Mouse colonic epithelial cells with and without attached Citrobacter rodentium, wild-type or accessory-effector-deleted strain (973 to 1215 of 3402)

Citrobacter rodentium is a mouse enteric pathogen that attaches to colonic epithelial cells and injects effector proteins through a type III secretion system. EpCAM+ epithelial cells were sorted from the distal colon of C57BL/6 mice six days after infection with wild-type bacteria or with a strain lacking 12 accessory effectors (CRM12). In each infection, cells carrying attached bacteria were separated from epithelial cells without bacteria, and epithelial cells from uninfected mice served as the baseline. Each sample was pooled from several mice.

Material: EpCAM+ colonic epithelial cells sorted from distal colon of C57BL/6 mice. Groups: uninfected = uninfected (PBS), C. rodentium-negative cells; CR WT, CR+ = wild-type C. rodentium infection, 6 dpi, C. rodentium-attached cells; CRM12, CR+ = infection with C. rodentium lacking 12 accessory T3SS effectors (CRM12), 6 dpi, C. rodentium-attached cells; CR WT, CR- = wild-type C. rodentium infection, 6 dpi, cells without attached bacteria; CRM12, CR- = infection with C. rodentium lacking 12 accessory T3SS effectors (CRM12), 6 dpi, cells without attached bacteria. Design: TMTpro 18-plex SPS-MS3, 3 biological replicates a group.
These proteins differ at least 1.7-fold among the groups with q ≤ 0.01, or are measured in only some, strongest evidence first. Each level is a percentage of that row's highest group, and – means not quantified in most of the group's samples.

Gene name	Protein id	Protein	Matched species	uninfected	CR WT, CR+	CRM12, CR+	CR WT, CR-	CRM12, CR-
lpxA	D2TI68	Acyl-[acyl-carrier-protein]--UDP-N-acetylglucosamine O-acyltransferase	Citrobacter rodentium	–	100	28	–	–
rsfS	D2TNG1	Ribosomal silencing factor RsfS	Citrobacter rodentium	–	100	33	–	–
ubiD	D2TUZ2	3-octaprenyl-4-hydroxybenzoate carboxy-lyase	Citrobacter rodentium	–	100	32	–	–
hns	D2TL79	DNA-binding protein	Citrobacter rodentium	–	100	30	–	–
Surf6	P70279	Surfeit locus protein 6	Mus musculus	32	57	59	100	95
ROD_05441	D2TLW3	Protein QmcA	Citrobacter rodentium	–	100	33	–	–
mdoD	D2TJF7	Glucans biosynthesis protein D	Citrobacter rodentium	–	100	29	–	–
mgtA	D2TNX4	Magnesium-transporting ATPase, P-type 1	Citrobacter rodentium	–	100	34	–	–
Asl	Q91YI0	Argininosuccinate lyase	Mus musculus	100	34	36	45	50
selD	D2TUK3	Selenide, water dikinase	Citrobacter rodentium	–	100	29	–	–
Nme2	Q01768	Nucleoside diphosphate kinase B	Mus musculus	100	35	41	41	45
Bco2	Q99NF1	Carotenoid-cleaving dioxygenase, mitochondrial	Mus musculus	100	36	37	29	33
Ano1	Q8BHY3	Anoctamin-1	Mus musculus	100	45	61	31	56
hisI	D2TQI1	Histidine biosynthesis bifunctional protein HisIE	Citrobacter rodentium	–	100	31	–	–
Pcna	P17918	Proliferating cell nuclear antigen	Mus musculus	41	36	38	100	76
prc	D2TM48	Tail-specific protease	Citrobacter rodentium	–	100	29	–	–
Gjb3	P28231	Gap junction beta-3 protein	Mus musculus	100	36	45	49	58
hldE	D2TRP5	Bifunctional protein HldE	Citrobacter rodentium	–	100	35	–	–
lysS	D2TSR0	Lysine--tRNA ligase	Citrobacter rodentium	–	100	31	–	–
Rpf1	Q7TND5	Ribosome production factor 1	Mus musculus	31	50	50	100	92
guaA	D2TTD2	GMP synthase [glutamine-hydrolyzing]	Citrobacter rodentium	–	100	28	–	–
nemA	D2THI8	N-ethylmaleimide reductase	Citrobacter rodentium	–	100	25	–	–
ROD_24361	D2TTC2	Arsenate reductase	Citrobacter rodentium	–	100	28	–	–
Mrto4	Q9D0I8	mRNA turnover protein 4 homolog	Mus musculus	37	46	49	99	100
btuB	D2TTI4	Vitamin B12 transporter BtuB	Citrobacter rodentium	–	100	31	–	–
Armcx3	Q8BHS6	Armadillo repeat-containing X-linked protein 3	Mus musculus	33	74	77	100	84
Hrh1	P70174	Histamine H1 receptor	Mus musculus	100	47	47	34	45
Galk1	Q9R0N0	Galactokinase	Mus musculus	100	33	35	58	58
Wdr3	Q8BHB4	WD repeat-containing protein 3	Mus musculus	31	46	54	100	73
Nsun5	Q8K4F6	28S rRNA (cytosine-C(5))-methyltransferase	Mus musculus	37	60	57	100	85
aroB	D2TLP9	3-dehydroquinate synthase	Citrobacter rodentium	–	100	27	–	–
tamA	D2TN56	Translocation and assembly module subunit TamA	Citrobacter rodentium	–	100	34	–	–
mtn	D2TI47	5'-methylthioadenosine/S-adenosylhomocysteine nucleosidase	Citrobacter rodentium	–	100	30	–	–
htrA	D2TI49	Periplasmic serine endoprotease DegP-like	Citrobacter rodentium	–	100	31	–	–
mreB	D2TND1	Cell shape-determining protein MreB	Citrobacter rodentium	–	100	33	–	–
Cyp2j6	O54750	Cytochrome P450 2J6	Mus musculus	35	100	90	71	68
Pgm1	Q9D0F9	Phosphoglucomutase-1	Mus musculus	100	34	35	44	50
Mybbp1a	Q7TPV4	Myb-binding protein 1A	Mus musculus	34	53	50	100	87
ROD_15641	D2TJB4	Outer membrane porin protein	Citrobacter rodentium	–	100	25	–	–
prfA	D2TLY0	Peptide chain release factor 1	Citrobacter rodentium	–	100	23	–	–
Polr1e	Q8K202	DNA-directed RNA polymerase I subunit RPA49	Mus musculus	33	62	67	100	73
Klb	Q99N32	Beta-klotho	Mus musculus	100	29	49	45	57
Wdhd1	P59328	WD repeat and HMG-box DNA-binding protein 1	Mus musculus	36	46	50	100	74
Nol12	Q8BG17	Nucleolar protein 12	Mus musculus	30	41	47	100	83
Cyp2d10	P24456	Cytochrome P450 2D10	Mus musculus	100	69	68	30	54
fabG	D2TTS7	3-oxoacyl-[acyl-carrier-protein] reductase	Citrobacter rodentium	–	100	27	–	–
Arhgef39	Q66JY6	Rho guanine nucleotide exchange factor 39	Mus musculus	30	46	48	100	79
Cd1d1	P11609	Antigen-presenting glycoprotein CD1d1	Mus musculus	30	100	68	84	78
hslS	D2THX6	Small heat shock protein IbpB	Citrobacter rodentium	–	100	33	–	–
Nab1	Q61122	NGFI-A-binding protein 1	Mus musculus	36	86	70	100	85
Upp1	P52624	Uridine phosphorylase 1	Mus musculus	100	23	21	54	44
Dennd1b	Q3U1T9	DENN domain-containing protein 1B	Mus musculus	100	32	33	38	40
dcyD	D2TNN1	D-cysteine desulfhydrase	Citrobacter rodentium	–	100	32	–	–
Kntc1	Q8C3Y4	Kinetochore-associated protein 1	Mus musculus	35	59	56	100	87
Pdlim2	Q8R1G6	PDZ and LIM domain protein 2	Mus musculus	100	72	70	28	40
sspA	D2TP56	Stringent starvation protein A	Citrobacter rodentium	–	100	26	–	–
Tuba4a	P68368	Tubulin alpha-4A chain	Mus musculus	100	31	33	47	47
Arg2	O08691	Arginase-2, mitochondrial	Mus musculus	100	25	28	25	25
Lpcat4	Q6NVG1	Lysophospholipid acyltransferase LPCAT4	Mus musculus	32	100	77	71	69
ROD_50501	D2TTM0	Putative peptidase	Citrobacter rodentium	–	100	30	–	–
sfcA	D2TJA6	NAD-dependent malic enzyme	Citrobacter rodentium	–	100	35	–	–
atpA	D2THA4	ATP synthase subunit alpha	Citrobacter rodentium	–	100	33	–	–
Enoph1	Q8BGB7	Enolase-phosphatase E1	Mus musculus	100	27	31	41	54
eae	D2TKE6	Intimin	Citrobacter rodentium	–	100	32	–	–
cysI	D2TKK1	Sulfite reductase	Citrobacter rodentium	–	100	31	–	–
ftnA	D2TN01	Ferritin	Citrobacter rodentium	–	100	32	–	–
Bola2	Q8BGS2	BolA-like protein 2	Mus musculus	100	32	36	71	71
Mki67	E9PVX6	Proliferation marker protein Ki-67	Mus musculus	28	36	38	100	78
metQ	D2TI89	Lipoprotein	Citrobacter rodentium	–	100	31	–	–
pgm	D2TNK0	phosphoglucomutase (alpha-D-glucose-1,6-bisphosphate-dependent)	Citrobacter rodentium	–	100	36	–	–
lepB	D2TU25	Signal peptidase I	Citrobacter rodentium	–	100	34	–	–
rfaS	D2TIX4	Lipopolysaccharide core biosynthesis protein RfaS	Citrobacter rodentium	–	100	34	–	–
ispG	D2TTE2	4-hydroxy-3-methylbut-2-en-1-yl diphosphate synthase (flavodoxin)	Citrobacter rodentium	–	100	33	–	–
dppF	D2TJW6	Dipeptide ABC transporter, ATP-binding protein	Citrobacter rodentium	–	100	36	–	–
cydA	D2TPD4	Cytochrome d ubiquinol oxidase subunit 1	Citrobacter rodentium	–	100	37	–	–
Ncaph	Q8C156	Condensin complex subunit 2	Mus musculus	36	73	62	100	84
Ttc38	A3KMP2	Tetratricopeptide repeat protein 38	Mus musculus	100	32	36	40	44
Col14a1	Q80X19	Collagen alpha-1(XIV) chain	Mus musculus	100	100	100	29	40
Aldh3b2	E9Q3E1	Aldehyde dehydrogenase family 3 member B2	Mus musculus	100	43	56	33	43
Mlph	Q91V27	Melanophilin	Mus musculus	35	100	77	40	40
Clec2h	Q8C1T8	C-type lectin domain family 2 member H	Mus musculus	32	91	100	80	85
ribA	D2TL33	GTP cyclohydrolase-2	Citrobacter rodentium	–	100	33	–	–
sucA	D2TPD0	oxoglutarate dehydrogenase (succinyl-transferring)	Citrobacter rodentium	–	100	32	–	–
adhE	D2TL76	Aldehyde-alcohol dehydrogenase	Citrobacter rodentium	–	100	34	–	–
espA	D2TKE3	T3SS translocator protein EspA	Citrobacter rodentium	–	100	35	–	–
dnaK	D2TGJ0	Chaperone protein DnaK	Citrobacter rodentium	–	100	31	–	–
escV	D2TKF6	T3SS structural protein EscV	Citrobacter rodentium	–	100	34	–	–
escC	D2TKG2	Type 3 secretion system secretin	Citrobacter rodentium	–	100	36	–	–
gloB	D2TIZ5	Hydroxyacylglutathione hydrolase	Citrobacter rodentium	–	100	28	–	–
cesD2	D2TKE0	T3SS chaperone CesD2	Citrobacter rodentium	–	100	29	–	–
Pitpna	P53810	Phosphatidylinositol transfer protein alpha isoform	Mus musculus	100	37	40	34	39
Tnfrsf1a	P25118	Tumor necrosis factor receptor superfamily member 1A	Mus musculus	35	95	72	100	76
rplB	D2TMI6	50S ribosomal protein L2	Citrobacter rodentium	–	100	32	–	–
Tsc22d4	Q9EQN3	TSC22 domain family protein 4	Mus musculus	100	31	33	45	44
Naprt	Q8CC86	Nicotinate phosphoribosyltransferase	Mus musculus	100	36	34	37	42
dapD	D2TI53	2,3,4,5-tetrahydropyridine-2,6-dicarboxylate N-succinyltransferase	Citrobacter rodentium	–	100	30	–	–
glyS	D2TJU6	Glycine--tRNA ligase beta subunit	Citrobacter rodentium	–	100	32	–	–
gldA	D2TTK3	Glycerol dehydrogenase	Citrobacter rodentium	–	100	29	–	–
Tacc2	Q9JJG0	Transforming acidic coiled-coil-containing protein 2	Mus musculus	100	35	32	36	40
kdgR	D2TM45	IclR-family transcriptional regulator	Citrobacter rodentium	–	100	34	–	–
cafA	D2TND5	Ribonuclease G	Citrobacter rodentium	–	100	31	–	–
Rpf2	Q9JJ80	Ribosome production factor 2 homolog	Mus musculus	34	53	57	100	94
Aoc1	Q8JZQ5	Diamine oxidase [copper-containing]	Mus musculus	100	38	48	55	59
trmU	D2TUD3	tRNA-specific 2-thiouridylase MnmA	Citrobacter rodentium	–	100	34	–	–
nifU	D2TTY5	Iron-sulfur cluster assembly scaffold protein IscU	Citrobacter rodentium	–	100	28	–	–
relA	D2TKJ1	GTP pyrophosphokinase	Citrobacter rodentium	–	100	29	–	–
Ldha	P06151	L-lactate dehydrogenase A chain	Mus musculus	100	31	35	50	49
Mdh1	P14152	Malate dehydrogenase, cytoplasmic	Mus musculus	100	35	41	47	50
secA	D2TGN5	Protein translocase subunit SecA	Citrobacter rodentium	–	100	30	–	–
pta	D2TH36	Phosphate acetyltransferase	Citrobacter rodentium	–	100	34	–	–
ROD_48351	D2TR41	Putative nucleotide-binding protein	Citrobacter rodentium	–	100	30	–	–
Mical3	Q8CJ19	[F-actin]-monooxygenase MICAL3	Mus musculus	100	36	33	31	30
Tgfbi	P82198	Transforming growth factor-beta-induced protein ig-h3	Mus musculus	100	74	77	39	44
gor	D2TKN4	Glutathione reductase	Citrobacter rodentium	–	100	31	–	–
Polr1b	P70700	DNA-directed RNA polymerase I subunit RPA2	Mus musculus	35	58	64	100	73
Gstp1	P19157	Glutathione S-transferase P 1	Mus musculus	100	34	35	42	43
tolB	D2TPE2	Tol-Pal system protein TolB	Citrobacter rodentium	–	100	28	–	–
Tent5a	D3Z5S8	Terminal nucleotidyltransferase 5A	Mus musculus	100	50	44	33	42
Dapk3	O54784	Death-associated protein kinase 3	Mus musculus	100	61	58	37	42
hisF	D2TQI0	Imidazole glycerol phosphate synthase subunit HisF	Citrobacter rodentium	–	100	29	–	–
Bcl2l14	Q9CPT0	Apoptosis facilitator Bcl-2-like protein 14	Mus musculus	100	32	31	43	43
rplT	D2TGU0	50S ribosomal protein L20	Citrobacter rodentium	–	100	36	–	–
ROD_46191	D2TP81	Lipopolysaccharide export system ATP-binding protein LptB	Citrobacter rodentium	–	100	38	–	–
dppD	D2TJW5	Dipeptide ABC transporter, ATP-binding protein	Citrobacter rodentium	–	100	36	–	–
Bcas1	Q80YN3	Breast carcinoma-amplified sequence 1 homolog	Mus musculus	100	65	58	30	31
pyrH	D2TI58	Uridylate kinase	Citrobacter rodentium	–	100	30	–	–
Pcyt2	Q922E4	Ethanolamine-phosphate cytidylyltransferase	Mus musculus	100	43	34	32	35
Hs1bp3	Q3TC93	HCLS1-binding protein 3	Mus musculus	100	31	33	50	51
Ckmt1	P30275	Creatine kinase U-type, mitochondrial	Mus musculus	100	57	51	29	37
bamD	D2TU48	Outer membrane protein assembly factor BamD	Citrobacter rodentium	–	100	35	–	–
rdgC	D2TKX6	Recombination-associated protein RdgC	Citrobacter rodentium	–	100	31	–	–
S100a1	P56565	Protein S100-A1	Mus musculus	100	29	33	54	64
Akr1e2	Q9DCT1	1,5-anhydro-D-fructose reductase	Mus musculus	100	35	30	39	43
rpoC	D2TTH0	DNA-directed RNA polymerase subunit beta'	Citrobacter rodentium	–	100	34	–	–
Ctss	O70370	Cathepsin S	Mus musculus	100	41	51	36	48
amn	D2TPM8	AMP nucleosidase	Citrobacter rodentium	–	100	35	–	–
Dgkq	Q6P5E8	Diacylglycerol kinase theta	Mus musculus	100	27	30	40	48
Rexo4	Q6PAQ4	RNA exonuclease 4	Mus musculus	33	46	49	100	71
argD	D2TMD1	Acetylornithine/succinyldiaminopimelate aminotransferase	Citrobacter rodentium	–	100	31	–	–
Plin4	O88492	Perilipin-4	Mus musculus	100	88	90	22	27
emrA	D2TLG8	Multidrug resistance protein A	Citrobacter rodentium	–	100	37	–	–
Dgkh	D3YXJ0	Diacylglycerol kinase eta	Mus musculus	100	35	41	41	50
rluB	D2TL45	Pseudouridine synthase	Citrobacter rodentium	–	100	36	–	–
skp	D2TI65	Chaperone protein Skp	Citrobacter rodentium	–	100	29	–	–
Lypla2	Q9WTL7	Acyl-protein thioesterase 2	Mus musculus	100	37	39	47	54
galE	D2TPG3	UDP-glucose 4-epimerase	Citrobacter rodentium	–	100	28	–	–
Nck1	Q99M51	SH2/SH3 adapter protein Nck1	Mus musculus	100	43	37	37	39
Cables1	Q9ESJ1	CDK5 and ABL1 enzyme substrate 1	Mus musculus	100	57	48	37	43
Haspin	Q9Z0R0	Serine/threonine-protein kinase haspin	Mus musculus	33	60	63	100	74
Vwa8	Q8CC88	von Willebrand factor A domain-containing protein 8	Mus musculus	100	43	50	39	47
Utp4	Q8R2N2	U3 small nucleolar RNA-associated protein 4 homolog	Mus musculus	33	45	56	100	76
mtlA	D2TJS1	PTS system mannitol-specific EIICBA component	Citrobacter rodentium	–	100	30	–	–
pheT	D2TGU3	Phenylalanine--tRNA ligase beta subunit	Citrobacter rodentium	–	100	32	–	–
ROD_25261	D2TU37	Putative RNA methyltransferase	Citrobacter rodentium	–	100	32	–	–
Cyp27a1	Q9DBG1	Sterol 26-hydroxylase, mitochondrial	Mus musculus	100	52	43	32	35
Brix1	Q9DCA5	Ribosome biogenesis protein BRX1 homolog	Mus musculus	33	45	56	100	77
dps	D2TQC5	DNA protection during starvation protein	Citrobacter rodentium	–	100	31	–	–
ribE	D2THH6	Riboflavin synthase	Citrobacter rodentium	–	100	29	–	–
Myh11	O08638	Myosin-11	Mus musculus	85	100	83	30	34
Elovl1	Q9JLJ5	Very long chain fatty acid elongase 1	Mus musculus	39	91	95	94	100
cpxA	D2TU77	histidine kinase	Citrobacter rodentium	–	100	35	–	–
ROD_33051	D2TN79	DgaE family pyridoxal phosphate-dependent ammonia lyase	Citrobacter rodentium	–	100	32	–	–
Arhgap1	Q5FWK3	Rho GTPase-activating protein 1	Mus musculus	100	39	33	36	37
Eral1	Q9CZU4	GTPase Era, mitochondrial	Mus musculus	39	56	63	100	95
tatA	D2TUZ7	Sec-independent protein translocase protein TatA	Citrobacter rodentium	–	100	31	–	–
cyoA	D2TL26	Ubiquinol oxidase subunit 2	Citrobacter rodentium	–	100	32	–	–
Utp15	Q8C7V3	U3 small nucleolar RNA-associated protein 15 homolog	Mus musculus	32	46	58	100	88
Gnl1	P36916	Guanine nucleotide-binding protein-like 1	Mus musculus	100	33	34	33	35
psd	D2TMB9	Phosphatidylserine decarboxylase proenzyme	Citrobacter rodentium	–	100	32	–	–
Serpinf2	Q61247	Alpha-2-antiplasmin	Mus musculus	62	100	61	26	27
Emg1	O35130	Ribosomal RNA small subunit methyltransferase NEP1	Mus musculus	34	43	51	100	77
Hmga1	P17095	High mobility group protein HMG-I/HMG-Y	Mus musculus	100	35	50	57	78
dnaA	D2THC5	Chromosomal replication initiator protein DnaA	Citrobacter rodentium	–	100	30	–	–
ler	D2TKH5	Ler transcriptional regulator	Citrobacter rodentium	–	100	28	–	–
hisD	D2TQH5	Histidinol dehydrogenase	Citrobacter rodentium	–	100	32	–	–
purT	D2TMT7	Formate-dependent phosphoribosylglycinamide formyltransferase	Citrobacter rodentium	–	100	29	–	–
parA	D2TVC3	Putative plasmid partitioning protein	Citrobacter rodentium	–	100	31	–	–
fklB	D2TN38	Peptidyl-prolyl cis-trans isomerase	Citrobacter rodentium	–	100	26	–	–
Pfkfb4	Q6DTY7	6-phosphofructo-2-kinase/fructose-2,6-bisphosphatase 4	Mus musculus	100	41	43	34	41
Mpi	Q924M7	Mannose-6-phosphate isomerase	Mus musculus	100	31	33	57	62
ROD_01921	D2TGY4	ISCro1 transposase C	Citrobacter rodentium	–	100	32	–	–
ROD_04511	D2TKY9	Alkyl hydroperoxide reductase C	Citrobacter rodentium	–	100	29	–	–
ROD_29971	D2TKF9	T3SS component	Citrobacter rodentium	–	100	38	–	–
Dnttip2	Q8R2M2	Deoxynucleotidyltransferase terminal-interacting protein 2	Mus musculus	33	59	61	100	78
Apoa2	P09813	Apolipoprotein A-II	Mus musculus	26	100	95	79	61
B3gnt5	Q8BGY6	Lactosylceramide 1,3-N-acetyl-beta-D-glucosaminyltransferase	Mus musculus	31	90	93	100	89
ompW	D2TL59	Outer membrane protein W	Citrobacter rodentium	–	100	30	–	–
clpX	D2TLR4	ATP-dependent Clp protease ATP-binding subunit ClpX	Citrobacter rodentium	–	100	33	–	–
gdhA	D2TUK6	Glutamate dehydrogenase	Citrobacter rodentium	–	100	31	–	–
pal	D2TPE3	Peptidoglycan-associated protein	Citrobacter rodentium	–	100	31	–	–
Naaladl1	Q7M758	Aminopeptidase NAALADL1	Mus musculus	100	30	36	30	41
Mterf2	Q8BKY8	Transcription termination factor 2, mitochondrial	Mus musculus	100	40	45	37	44
Hells	Q60848	Lymphocyte-specific helicase	Mus musculus	30	40	40	100	68
Pdcd4	Q61823	Programmed cell death protein 4	Mus musculus	100	53	49	40	35
Cryz	P47199	Quinone oxidoreductase	Mus musculus	100	45	49	41	50
ROD_30121	D2TKH2	T3SS component	Citrobacter rodentium	–	100	36	–	–
Actc1	P68033	Actin, alpha cardiac muscle 1	Mus musculus	88	100	69	26	27
Ptpn9	O35239	Tyrosine-protein phosphatase non-receptor type 9	Mus musculus	100	37	36	32	36
rpoZ	D2TIV4	DNA-directed RNA polymerase subunit omega	Citrobacter rodentium	–	100	35	–	–
Slc25a34	A2ADF7	Solute carrier family 25 member 34	Mus musculus	100	30	42	35	46
Gca	Q8VC88	Grancalcin	Mus musculus	100	31	30	41	47
Nol10	Q5RJG1	Nucleolar protein 10	Mus musculus	32	41	49	100	76
Col3a1	P08121	Collagen alpha-1(III) chain	Mus musculus	58	100	74	32	36
Atox1	O08997	Copper transport protein ATOX1	Mus musculus	100	32	36	53	63
Sphk2	Q9JIA7	Sphingosine kinase 2	Mus musculus	100	33	37	38	44
Pdlim1	O70400	PDZ and LIM domain protein 1	Mus musculus	100	44	45	36	46
Engase	Q8BX80	Cytosolic endo-beta-N-acetylglucosaminidase	Mus musculus	100	36	40	58	56
Aldh1a1	P24549	Aldehyde dehydrogenase 1A1	Mus musculus	100	45	45	36	40
uvrA	D2TRS7	UvrABC system protein A	Citrobacter rodentium	–	100	35	–	–
yidC	D2THC2	Membrane protein insertase YidC	Citrobacter rodentium	–	100	33	–	–
ROD_15291	D2TIG6	Creatininase	Citrobacter rodentium	–	100	28	–	–
Cit	P49025	Citron Rho-interacting kinase	Mus musculus	33	43	36	100	72
Hdhd2	Q3UGR5	Haloacid dehalogenase-like hydrolase domain-containing protein 2	Mus musculus	100	39	52	41	48
lpdA	D2THC7	Dihydrolipoyl dehydrogenase	Citrobacter rodentium	–	100	34	–	–
ROD_36461	D2TSG4	Putative prophage exported protein	Citrobacter rodentium	–	100	28	–	–
tktA	D2TTM1	Transketolase	Citrobacter rodentium	–	100	34	–	–
Cutc	Q9D8X1	Copper homeostasis protein cutC homolog	Mus musculus	100	36	40	44	47
Fam3b	Q9D309	Protein FAM3B	Mus musculus	36	100	97	79	75
ROD_00041	D2TGI1	UPF0246 protein ROD_00041	Citrobacter rodentium	–	100	25	–	–
Rrp1b	Q91YK2	Ribosomal RNA processing protein 1 homolog B	Mus musculus	35	57	56	100	80
cutF	D2TI83	Copper homeostasis protein (Lipoprotein nlpE)	Citrobacter rodentium	–	100	32	–	–
hflX	D2TN10	GTPase HflX	Citrobacter rodentium	–	100	36	–	–
Cpt1a	P97742	Carnitine O-palmitoyltransferase 1, liver isoform	Mus musculus	100	48	53	39	45
fumA	D2THM1	Fumarate hydratase class I	Citrobacter rodentium	–	100	32	–	–
Map2k2	Q63932	Dual specificity mitogen-activated protein kinase kinase 2	Mus musculus	100	39	35	44	48
Fam111a	Q9D2L9	Serine protease FAM111A	Mus musculus	24	30	30	100	72
hemX	D2TV27	Putative uroporphyrinogen-III C-methyltransferase	Citrobacter rodentium	–	100	35	–	–
proP	D2TQR0	Proline/betaine transporter	Citrobacter rodentium	–	100	35	–	–
Crkl	P47941	Crk-like protein	Mus musculus	100	34	34	53	56
Pex26	Q8BGI5	Peroxisome assembly protein 26	Mus musculus	40	79	77	100	89
atpH	D2THA3	ATP synthase subunit delta	Citrobacter rodentium	–	100	33	–	–
tgt	D2TKZ2	Queuine tRNA-ribosyltransferase	Citrobacter rodentium	–	100	33	–	–
Crk	Q64010	Adapter molecule crk	Mus musculus	100	31	34	50	53
mscL	D2TN97	Large-conductance mechanosensitive channel	Citrobacter rodentium	–	100	33	–	–
cbl	D2TPK0	LysR-family transcriptional regulator	Citrobacter rodentium	–	100	36	–	–
Incenp	Q9WU62	Inner centromere protein	Mus musculus	29	43	39	100	73
Abhd2	Q9QXM0	Monoacylglycerol lipase ABHD2	Mus musculus	67	86	100	35	42
purE	D2TLX4	N5-carboxyaminoimidazole ribonucleotide mutase	Citrobacter rodentium	–	100	27	–	–
damX	D2TLQ0	Cell division protein DamX	Citrobacter rodentium	–	100	36	–	–
ROD_21711	D2TQI8	Glycosyl transferase	Citrobacter rodentium	–	100	37	–	–
Neurl3	Q8CJC5	E3 ubiquitin-protein ligase NEURL3	Mus musculus	36	86	100	49	50
asnB	D2TNI0	Asparagine synthetase B [glutamine-hydrolyzing]	Citrobacter rodentium	–	100	31	–	–
Gng5	Q80SZ7	Guanine nucleotide-binding protein G(I)/G(S)/G(O) subunit gamma-5	Mus musculus	35	63	71	91	100